Polar metabolites along the mouse gastrointestinal lumen with and without oral amoxicillin (HILIC LC-MS)

C57BL/6 mice received amoxicillin or plain vehicle in their drinking water for 24 hours, after which contents of the stomach, three small intestinal segments, cecum and colon were collected. Polar compounds such as sugars, organic acids and nucleotide precursors were measured by untargeted HILIC LC-MS/MS in negative ion mode. The antibiotic depletes many gut bacteria, so compounds normally made or consumed by microbes are expected to shift.

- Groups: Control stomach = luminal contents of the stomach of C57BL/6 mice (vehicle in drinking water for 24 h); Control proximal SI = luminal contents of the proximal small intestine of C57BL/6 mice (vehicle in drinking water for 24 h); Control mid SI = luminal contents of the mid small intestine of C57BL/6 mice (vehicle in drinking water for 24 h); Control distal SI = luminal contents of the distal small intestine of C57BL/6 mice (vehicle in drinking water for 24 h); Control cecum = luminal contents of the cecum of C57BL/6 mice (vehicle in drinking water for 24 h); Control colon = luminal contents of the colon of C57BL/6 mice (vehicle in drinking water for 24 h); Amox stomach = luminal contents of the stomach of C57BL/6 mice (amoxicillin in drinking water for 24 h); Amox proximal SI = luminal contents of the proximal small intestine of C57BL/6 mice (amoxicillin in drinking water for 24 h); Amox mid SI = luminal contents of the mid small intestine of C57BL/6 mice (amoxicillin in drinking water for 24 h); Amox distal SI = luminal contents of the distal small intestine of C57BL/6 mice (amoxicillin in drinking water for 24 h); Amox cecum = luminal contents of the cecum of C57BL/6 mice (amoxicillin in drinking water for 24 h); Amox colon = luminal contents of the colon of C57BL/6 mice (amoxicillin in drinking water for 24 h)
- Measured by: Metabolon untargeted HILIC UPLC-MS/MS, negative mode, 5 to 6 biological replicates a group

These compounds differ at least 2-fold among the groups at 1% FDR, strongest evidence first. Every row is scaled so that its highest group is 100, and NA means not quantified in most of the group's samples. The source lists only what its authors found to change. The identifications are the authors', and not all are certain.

| molecule | Control stomach | Control proximal SI | Control mid SI | Control distal SI | Control cecum | Control colon | Amox stomach | Amox proximal SI | Amox mid SI | Amox distal SI | Amox cecum | Amox colon |
| --- | --- | --- | --- | --- | --- | --- | --- | --- | --- | --- | --- | --- |
| Ascorbic acid 3-sulfate (tentative) | 4 | 21 | 36 | 55 | <1 | <1 | 15 | 36 | 84 | 100 | 74 | 55 |
| Allantoin | 5 | 64 | 81 | 75 | <1 | <1 | 32 | 76 | 100 | 81 | 56 | 46 |
| Gulonic acid (tentative) | 3 | 100 | 39 | 18 | <1 | <1 | 5 | 89 | 32 | 26 | 44 | 33 |
| Pentonic acid (tentative) | 2 | 2 | 13 | 10 | <1 | <1 | 11 | 7 | 22 | 44 | 100 | 73 |
| Fumaric acid | 2 | 100 | 47 | 44 | 8 | 13 | 6 | 71 | 14 | 10 | 2 | 2 |
| 2-Hydroxy-4-(methylthio)butanoic acid | 100 | 4 | <1 | 3 | 28 | 26 | 10 | <1 | <1 | <1 | 10 | 5 |
| Ascorbic acid 2-sulfate | 3 | 18 | 33 | 36 | 3 | 3 | 5 | 35 | 93 | 100 | 94 | 78 |
| N-Acetylalanine | 3 | 99 | 82 | 65 | 13 | 6 | 5 | 100 | 44 | 17 | 48 | 37 |
| Methylsuccinic acid | 64 | 5 | 5 | 5 | 100 | 58 | 17 | 4 | 3 | 6 | 18 | 10 |
| gamma-Glutamylvaline | 3 | 100 | 64 | 53 | 8 | 6 | 7 | 97 | 68 | 41 | 58 | 36 |
| Inositol 1-phosphate | 2 | 100 | 46 | 2 | 2 | 2 | 2 | 87 | 2 | 2 | 2 | 2 |
| 3,5-Dihydroxyphenylpropionic acid | 12 | 2 | 10 | 21 | 68 | 100 | 15 | 2 | 2 | 2 | 55 | 45 |
| 2,6-Dihydroxybenzoic acid | 100 | 22 | 46 | 15 | 17 | 11 | 93 | 17 | 16 | 3 | <1 | 2 |
| 2,3-Dihydroxyisovaleric acid | 5 | 2 | 7 | 19 | 100 | 43 | 8 | 2 | 2 | 2 | 68 | 36 |
| Orotidine | 11 | 75 | 75 | 100 | 3 | 3 | 13 | 83 | 79 | 81 | 45 | 33 |
| Hypoxanthine | 17 | 85 | 30 | 23 | 92 | 49 | 17 | 100 | 11 | 1 | 10 | 13 |
| 3-Hydroxybutyric acid | 3 | 43 | 25 | 27 | 100 | 34 | 3 | 41 | 16 | 8 | 14 | 13 |
| myo-Inositol | 18 | 88 | 52 | 43 | 4 | 19 | 23 | 100 | 31 | 17 | 15 | 28 |
| N-Carbamoylaspartic acid | 9 | 9 | 49 | 48 | 100 | 27 | 4 | 5 | 4 | 4 | 6 | 5 |
| 2-O-Methylascorbic acid | 8 | 46 | 61 | 73 | 3 | 8 | 18 | 62 | 78 | 82 | 100 | 65 |
| Sedoheptulose | 3 | 25 | 19 | 23 | 100 | 30 | 8 | 23 | 10 | 3 | 14 | 14 |
| Mannitol or Sorbitol | 7 | 5 | 25 | 15 | 4 | <1 | 22 | 17 | 46 | 88 | 96 | 100 |
| Mannose | 5 | 43 | 25 | 6 | 100 | 40 | 33 | 38 | 12 | 5 | 31 | 43 |
| Hydantoin-5-propionic acid | 15 | 4 | 15 | 21 | 89 | 100 | 16 | 2 | 12 | 10 | 73 | 53 |
| Arabitol or Xylitol | 7 | 19 | 25 | 22 | 2 | 2 | 20 | 25 | 38 | 41 | 100 | 63 |
| Linoleoyl ethanolamide | 17 | 29 | 92 | 100 | 9 | 19 | 28 | 20 | 75 | 32 | 6 | 9 |
| Pyruvic acid | 8 | 4 | 11 | 17 | 52 | 46 | 13 | 5 | 11 | 42 | 100 | 62 |
| 2-Hydroxyadipic acid | 100 | 20 | 10 | 8 | 51 | 43 | 36 | 17 | 9 | 4 | 30 | 18 |
| Lyxonic acid | 4 | 48 | 32 | 14 | 4 | 2 | 14 | 41 | 21 | 34 | 100 | 73 |
| Lactic acid | 97 | 100 | 96 | 87 | 13 | 36 | 19 | 84 | 27 | 16 | 11 | 12 |
| Succinoyltaurine | 6 | 5 | 21 | 34 | 56 | 48 | 9 | 5 | 20 | 29 | 100 | 53 |
| 3-Hydroxy-3-methylglutaric acid | 22 | 10 | 10 | 12 | 59 | 26 | 50 | 10 | 7 | 9 | 100 | 57 |
| Threonic acid | 19 | 93 | 47 | 29 | 5 | 8 | 26 | 100 | 32 | 29 | 54 | 36 |
| 2-Hydroxyarachidic acid (tentative) | 27 | 7 | 8 | 2 | 100 | 45 | 25 | 5 | 3 | 6 | 14 | 32 |
| Glutaric acid | 56 | 18 | 7 | 7 | 100 | 37 | 10 | 9 | 4 | 4 | 6 | 5 |
| chiro-Inositol | 30 | 33 | 12 | 35 | 5 | 3 | 100 | 29 | 3 | 4 | 71 | 76 |
| Fructose | 2 | 7 | 10 | 8 | 23 | 6 | 83 | 11 | 5 | 4 | 100 | 90 |
| Phenylpyruvic acid | 19 | 14 | 48 | 100 | 78 | 75 | 32 | 12 | 65 | 36 | 6 | 16 |
| Ribitol | 5 | 25 | 32 | 24 | 5 | 3 | 19 | 27 | 23 | 25 | 100 | 72 |
| Ribonic acid | 3 | 8 | 21 | 16 | 3 | 2 | 17 | 15 | 34 | 63 | 100 | 86 |
| Ribose | 2 | 100 | 16 | 8 | 43 | 24 | 8 | 86 | 10 | 4 | 14 | 13 |
| Arabonic acid or Xylonic acid | 4 | 13 | 24 | 20 | 4 | 3 | 18 | 24 | 37 | 73 | 100 | 86 |
| Erythronic acid (tentative) | 5 | 50 | 32 | 26 | 24 | 19 | 12 | 49 | 28 | 18 | 100 | 46 |
| Fucose | 4 | 9 | 7 | 6 | 4 | 11 | 20 | 13 | 10 | 5 | 100 | 66 |
| Mevalonic acid | 21 | 14 | 12 | 12 | 89 | 84 | 24 | 15 | 18 | 13 | 100 | 74 |
| Ribulose or Xylulose | 1 | 7 | 8 | 7 | 14 | 9 | 22 | 8 | 12 | 7 | 100 | 62 |
| Xylose | 4 | 4 | 4 | 4 | 100 | 69 | 14 | 4 | 4 | 4 | 4 | 4 |
| Gluconic acid | 2 | 27 | 41 | 26 | 12 | 5 | 12 | 40 | 42 | 64 | 82 | 100 |
| 3-Hydroxyisovaleric acid | 14 | 47 | 37 | 27 | 100 | 78 | 14 | 39 | 31 | 23 | 51 | 36 |
| N-Acetylglycine | 10 | 96 | 58 | 72 | 30 | 20 | 7 | 100 | 58 | 58 | 77 | 79 |
| Glucuronic acid | 7 | 43 | 47 | 71 | 11 | 10 | 16 | 52 | 81 | 100 | 56 | 62 |
| Glucose | 45 | 42 | 45 | 25 | 68 | 31 | 100 | 45 | 16 | 2 | 37 | 25 |
| Pantoic acid | 19 | 2 | 17 | 17 | 9 | 11 | 33 | 6 | 15 | 2 | 100 | 61 |
| 2-Isopropylmalic acid | 6 | 6 | 9 | 22 | 30 | 25 | 14 | 6 | 26 | 32 | 100 | 65 |
| Cholesterol sulfate | 17 | 94 | 93 | 86 | 27 | 31 | 19 | 100 | 75 | 59 | 32 | 31 |
| 2-Hydroxyisovaleric acid | 100 | 48 | 32 | 35 | 75 | 53 | 16 | 36 | 5 | 5 | 41 | 22 |
| 6-Oxopiperidine-2-carboxylic acid | 23 | 17 | 15 | 14 | 100 | 43 | 23 | 15 | 8 | 8 | 56 | 26 |
| 3-Sulfoalanine | 7 | 33 | 26 | 22 | 100 | 38 | 7 | 28 | 18 | 12 | 28 | 17 |
| 3,4-Dihydroxybutyric acid | 20 | 31 | 38 | 42 | 100 | 40 | 18 | 30 | 25 | 15 | 49 | 39 |
| Glyceric acid | 18 | 92 | 75 | 55 | 60 | 60 | 28 | 100 | 30 | 16 | 32 | 23 |
| Allantoic acid | 8 | 8 | 8 | 8 | 8 | 8 | 18 | 10 | 10 | 8 | 100 | 51 |
| 2-Keto-3-deoxygluconic acid | 7 | 3 | 14 | 19 | 22 | 9 | 18 | 4 | 18 | 19 | 100 | 72 |
| 2,3-Dihydroxy-2-methylbutyric acid | 10 | 4 | 24 | 29 | 8 | 5 | 9 | 4 | 14 | 4 | 100 | 52 |
| 3-Hydroxyisobutyric acid | 19 | 100 | 96 | 77 | 19 | 19 | 19 | 73 | 19 | 19 | 44 | 19 |
| Suberic acid | 26 | 14 | 24 | 29 | 100 | 77 | 14 | 16 | 25 | 24 | 63 | 43 |
| N-Glycolylneuraminic acid | 16 | 9 | 6 | 6 | 11 | 18 | 31 | 15 | 27 | 32 | 100 | 94 |
| Malonic acid | 15 | 9 | 56 | 44 | 7 | 5 | 28 | 18 | 43 | 67 | 100 | 77 |
| N-Acetylglutamine | 19 | 45 | 56 | 70 | 100 | 55 | 17 | 32 | 40 | 19 | 75 | 42 |
| N-Formylanthranilic acid | 77 | 29 | 33 | 35 | 93 | 100 | 34 | 24 | 27 | 23 | 37 | 38 |
| 3-Hydroxyadipic acid | 43 | 28 | 22 | 20 | 50 | 28 | 100 | 26 | 13 | 9 | 16 | 14 |
| 3'-UMP | 42 | 17 | 100 | 6 | 6 | 29 | 35 | 13 | 6 | 6 | 6 | 6 |
| Methylmalonic acid | 13 | 88 | 6 | 6 | 9 | 6 | 18 | 100 | 57 | 34 | 26 | 25 |
| Quinic acid | 9 | 5 | 38 | 36 | 12 | 10 | 19 | 15 | 46 | 88 | 100 | 79 |
| Succinic acid | 80 | 17 | 99 | 100 | 40 | 39 | 22 | 35 | 48 | 20 | 10 | 10 |
| 2-Oxoglutaric acid | 25 | 26 | 61 | 36 | 54 | 19 | 18 | 100 | 87 | 32 | 11 | 15 |
| 2-Hydroxybehenic acid | 12 | 18 | 17 | 9 | 100 | 41 | 16 | 21 | 15 | 9 | 23 | 41 |
| Citraconic acid or Glutaconic acid | 22 | 19 | 46 | 44 | 22 | 22 | 24 | 23 | 38 | 62 | 100 | 50 |
| 2-Hydroxylignoceric acid (tentative) | 24 | 22 | 35 | 13 | 98 | 47 | 37 | 38 | 20 | 15 | 57 | 100 |
| Orotic acid | 17 | 18 | 18 | 25 | 100 | 31 | 20 | 28 | 57 | 54 | 42 | 65 |
| 2-Hydroxybutyric acid or 2-Hydroxyisobutyric acid | 100 | 94 | 65 | 85 | 89 | 70 | 36 | 68 | 34 | 28 | 49 | 30 |
| 2-Aminoadipic acid | 87 | 100 | 22 | 50 | 78 | 63 | 28 | 73 | 22 | 39 | 58 | 42 |
| 2S,3R-Dihydroxybutyric acid | 32 | 19 | 49 | 51 | 73 | 58 | 36 | 27 | 27 | 41 | 100 | 65 |
| Salicylic acid | 53 | 26 | 27 | 39 | 61 | 36 | 100 | 23 | 19 | 23 | 27 | 23 |
| 2-Hydroxynervonic acid (tentative) | 45 | 21 | 29 | 49 | 100 | 85 | 38 | 23 | 40 | 56 | 39 | 47 |
| Dihydroorotic acid | 24 | 42 | 90 | 93 | 24 | 18 | 38 | 38 | 100 | 61 | 65 | 46 |
| Maleic acid | 48 | 36 | 66 | 80 | 20 | 24 | 39 | 40 | 50 | 100 | 80 | 58 |
| Pimelic acid | 52 | 59 | 36 | 33 | 96 | 89 | 33 | 71 | 34 | 33 | 100 | 83 |
| 3-Hydroxysuberic acid | 26 | 48 | 54 | 92 | 58 | 84 | 36 | 44 | 62 | 82 | 95 | 100 |
| 2R,3R-Dihydroxybutyric acid | 42 | 100 | 89 | 88 | 54 | 52 | 45 | 99 | 66 | 33 | 99 | 63 |

Sugar alcohols (mannitol or sorbitol, arabitol or xylitol) and sugar acids like ribonic and pentonic acid build up in treated cecum and colon but stay low in control large intestine, suggesting they are normally consumed by bacteria. Sedoheptulose, N-carbamoylaspartic acid and 2,3-dihydroxyisovaleric acid peak instead in control cecum.